## Proteome of mouse IL-17-producing γδ T cells under IL-7, IL-1β/IL-23, and IL-1β/IL-23 with Soraphen A

CD27-negative γδ T cells from mouse lymph nodes were expanded in vitro into IL-17-producing (γδT17) cells, sorted, and rested in IL-7. They were then restimulated for a day with IL-7 alone (a homeostatic condition) or with IL-7 plus IL-1β and IL-23, cytokines that drive γδT17 activity in psoriasis. A third set received the psoriatic cytokines together with Soraphen A, which inhibits acetyl-CoA carboxylase, the rate-limiting enzyme of de novo fatty acid synthesis.

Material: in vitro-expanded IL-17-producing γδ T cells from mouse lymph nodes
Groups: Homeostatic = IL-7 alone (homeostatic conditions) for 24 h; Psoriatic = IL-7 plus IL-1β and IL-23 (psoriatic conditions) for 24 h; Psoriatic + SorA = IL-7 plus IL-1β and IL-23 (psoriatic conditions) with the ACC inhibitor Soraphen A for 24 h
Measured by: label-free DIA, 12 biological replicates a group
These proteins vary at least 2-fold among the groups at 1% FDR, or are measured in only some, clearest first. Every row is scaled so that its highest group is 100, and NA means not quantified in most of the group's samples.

Junb, Transcription factor JunB [Homeostatic = 11, Psoriatic = 100, Psoriatic + SorA = 95]
Gbp5, Guanylate-binding protein 5 [Homeostatic = 16, Psoriatic = 100, Psoriatic + SorA = 97]
Il17f, Interleukin-17F [Homeostatic = 9, Psoriatic = 72, Psoriatic + SorA = 100]
Tnfrsf8, Tumor necrosis factor receptor superfamily member 8 [Homeostatic = 11, Psoriatic = 96, Psoriatic + SorA = 100]
Icam1, Intercellular adhesion molecule 1 [Homeostatic = 32, Psoriatic = 98, Psoriatic + SorA = 100]
Marcks, Myristoylated alanine-rich C-kinase substrate [Homeostatic = 18, Psoriatic = 100, Psoriatic + SorA = 94]
Slc15a3, Solute carrier family 15 member 3 [Homeostatic = 30, Psoriatic = 100, Psoriatic + SorA = 94]
Zfand5, AN1-type zinc finger protein 5 [Homeostatic = 29, Psoriatic = 100, Psoriatic + SorA = 96]
Nlrp3, NACHT, LRR and PYD domains-containing protein 3 [Homeostatic = 19, Psoriatic = 100, Psoriatic + SorA = 88]
Traf1, TNF receptor-associated factor 1 [Homeostatic = 42, Psoriatic = 100, Psoriatic + SorA = 98]
Alcam, CD166 antigen [Homeostatic = 40, Psoriatic = 100, Psoriatic + SorA = 99]
Zeb2, Zinc finger E-box-binding homeobox 2 [Homeostatic = 41, Psoriatic = 100, Psoriatic + SorA = 99]
Satb1, DNA-binding protein SATB1 [Homeostatic = 22, Psoriatic = 100, Psoriatic + SorA = 98]
Gbp2, Guanylate-binding protein 2 [Homeostatic = 21, Psoriatic = 100, Psoriatic + SorA = 89]
Pdcd4, Programmed cell death protein 4 [Homeostatic = 100, Psoriatic = 42, Psoriatic + SorA = 40]
Notch1, Neurogenic locus notch homolog protein 1 [Homeostatic = 38, Psoriatic = 97, Psoriatic + SorA = 100]
Tk1, Thymidine kinase, cytosolic [Homeostatic = 100, Psoriatic = 43, Psoriatic + SorA = 42]
Neil3, Endonuclease 8-like 3 [Homeostatic = 100, Psoriatic = 38, Psoriatic + SorA = 27]
Cd69, Early activation antigen CD69 [Homeostatic = 45, Psoriatic = 100, Psoriatic + SorA = 99]
Ly6a, Lymphocyte antigen 6A-2/6E-1 [Homeostatic = 36, Psoriatic = 100, Psoriatic + SorA = 88]
Rilpl2, RILP-like protein 2 [Homeostatic = 46, Psoriatic = 100, Psoriatic + SorA = 96]
Esco2, N-acetyltransferase ESCO2 [Homeostatic = 100, Psoriatic = 42, Psoriatic + SorA = 45]
Pclaf, PCNA-associated factor [Homeostatic = 100, Psoriatic = 44, Psoriatic + SorA = 40]
Trafd1, TRAF-type zinc finger domain-containing protein 1 [Homeostatic = 48, Psoriatic = 100, Psoriatic + SorA = 99]
Bst2, Bone marrow stromal antigen 2 [Homeostatic = 37, Psoriatic = 100, Psoriatic + SorA = 92]
Tgtp2/Tgtp1, T-cell-specific guanine nucleotide triphosphate-binding protein 2 [Homeostatic = 33, Psoriatic = 99, Psoriatic + SorA = 100]
Sorl1, Sortilin-related receptor [Homeostatic = 100, Psoriatic = 40, Psoriatic + SorA = 42]
Trex1, Three-prime repair exonuclease 1 [Homeostatic = 41, Psoriatic = 92, Psoriatic + SorA = 100]
Gbp3, Guanylate-binding protein 3 [Homeostatic = 39, Psoriatic = 100, Psoriatic + SorA = 95]
Abhd2, Monoacylglycerol lipase ABHD2 [Homeostatic = 54, Psoriatic = 36, Psoriatic + SorA = 100]
Pram1, PML-RARA-regulated adapter molecule 1 [Homeostatic = 100, Psoriatic = 44, Psoriatic + SorA = 38]
Adam8, Disintegrin and metalloproteinase domain-containing protein 8 [Homeostatic = 47, Psoriatic = 98, Psoriatic + SorA = 100]
Mtss1, Protein MTSS 1 [Homeostatic = 100, Psoriatic = 49, Psoriatic + SorA = 54]
Milr1, Allergin-1 [Homeostatic = 47, Psoriatic = 100, Psoriatic + SorA = 88]
Rsl24d1, Probable ribosome biogenesis protein RLP24 [Homeostatic = 48, Psoriatic = 99, Psoriatic + SorA = 100]
Il2ra, Interleukin-2 receptor subunit alpha [Homeostatic = 27, Psoriatic = 86, Psoriatic + SorA = 100]
Furin, Furin [Homeostatic = 41, Psoriatic = 100, Psoriatic + SorA = 88]
Kcna3, Potassium voltage-gated channel subfamily A member 3 [Homeostatic = 45, Psoriatic = 89, Psoriatic + SorA = 100]
Cln3, Battenin [Homeostatic = 40, Psoriatic = 100, Psoriatic + SorA = 100]
Tmc6, Transmembrane channel-like protein 6 [Homeostatic = 100, Psoriatic = 53, Psoriatic + SorA = 49]
Clspn, Claspin [Homeostatic = 100, Psoriatic = 48, Psoriatic + SorA = 45]
Adam9, Disintegrin and metalloproteinase domain-containing protein 9 [Homeostatic = 47, Psoriatic = 100, Psoriatic + SorA = 89]
Nfkbib, NF-kappa-B inhibitor beta [Homeostatic = 100, Psoriatic = 40, Psoriatic + SorA = 43]
Pimreg, Protein PIMREG [Homeostatic = 100, Psoriatic = 42, Psoriatic + SorA = 33]
Slc4a7, Sodium bicarbonate cotransporter 3 [Homeostatic = 45, Psoriatic = 100, Psoriatic + SorA = 90]
Irgm1, Immunity-related GTPase family M protein 1 [Homeostatic = 40, Psoriatic = 100, Psoriatic + SorA = 85]
E2f8, Transcription factor E2F8 [Homeostatic = 100, Psoriatic = 42, Psoriatic + SorA = 38]
Ermn, Ermin [Homeostatic = 42, Psoriatic = 100, Psoriatic + SorA = 100]
Ly6g5b, Lymphocyte antigen 6 complex locus protein G5b [Homeostatic = 100, Psoriatic = 45, Psoriatic + SorA = 38]
Irs2, Insulin receptor substrate 2 [Homeostatic = 38, Psoriatic = 100, Psoriatic + SorA = 98]
Ccr5, C-C chemokine receptor type 5 [Homeostatic = 48, Psoriatic = 100, Psoriatic + SorA = 86]
Pim1, Serine/threonine-protein kinase pim-1 [Homeostatic = 41, Psoriatic = 100, Psoriatic + SorA = 94]
Chek1, Serine/threonine-protein kinase Chk1 [Homeostatic = 100, Psoriatic = 48, Psoriatic + SorA = 48]
Ptpn18, Tyrosine-protein phosphatase non-receptor type 18 [Homeostatic = 100, Psoriatic = 43, Psoriatic + SorA = 47]
Hmox1, Heme oxygenase 1 [Homeostatic = 44, Psoriatic = 73, Psoriatic + SorA = 100]
Itgae, Integrin alpha-E [Homeostatic = 100, Psoriatic = 53, Psoriatic + SorA = 46]
Filip1l, Filamin A-interacting protein 1-like [Homeostatic = 100, Psoriatic = 55, Psoriatic + SorA = 50]
Selenom, Selenoprotein M [Homeostatic = 48, Psoriatic = 100, Psoriatic + SorA = 95]
Tnfrsf18, Tumor necrosis factor receptor superfamily member 18 [Homeostatic = 100, Psoriatic = 42, Psoriatic + SorA = 41]
Pinx1, PIN2/TERF1-interacting telomerase inhibitor 1 [Homeostatic = 47, Psoriatic = 100, Psoriatic + SorA = 91]
Tfrc, Transferrin receptor protein 1 [Homeostatic = 48, Psoriatic = 100, Psoriatic + SorA = 87]
Hjurp, Holliday junction recognition protein [Homeostatic = 100, Psoriatic = 53, Psoriatic + SorA = 48]
Zbp1, Z-DNA-binding protein 1 [Homeostatic = 44, Psoriatic = 100, Psoriatic + SorA = 98]
Gcnt2, N-acetyllactosaminide beta-1,6-N-acetylglucosaminyl-transferase [Homeostatic = 47, Psoriatic = 98, Psoriatic + SorA = 100]
Timm17a, Mitochondrial import inner membrane translocase subunit Tim17-A [Homeostatic = 45, Psoriatic = 87, Psoriatic + SorA = 100]
Hmgcr, 3-hydroxy-3-methylglutaryl-coenzyme A reductase [Homeostatic = 48, Psoriatic = 100, Psoriatic + SorA = 52]
Stat5a, Signal transducer and activator of transcription 5A [Homeostatic = 50, Psoriatic = 90, Psoriatic + SorA = 100]

Cell-cycle and DNA replication proteins such as Tk1, Pclaf, Esco2 and Neil3 are highest with IL-7 alone. IL-1β/IL-23 raises Il17f, JunB, ICAM-1, TRAF1, NLRP3, CD69 and Pim1. Soraphen A leaves most of these largely unchanged, and Il17f is higher still with the inhibitor. HMG-CoA reductase rises with the psoriatic cytokines but stays near its IL-7 level with Soraphen A, while ABHD2 is highest with the inhibitor. The 12 samples per condition are technical triplicates from four independent experiments, so they are not 12 independent replicates.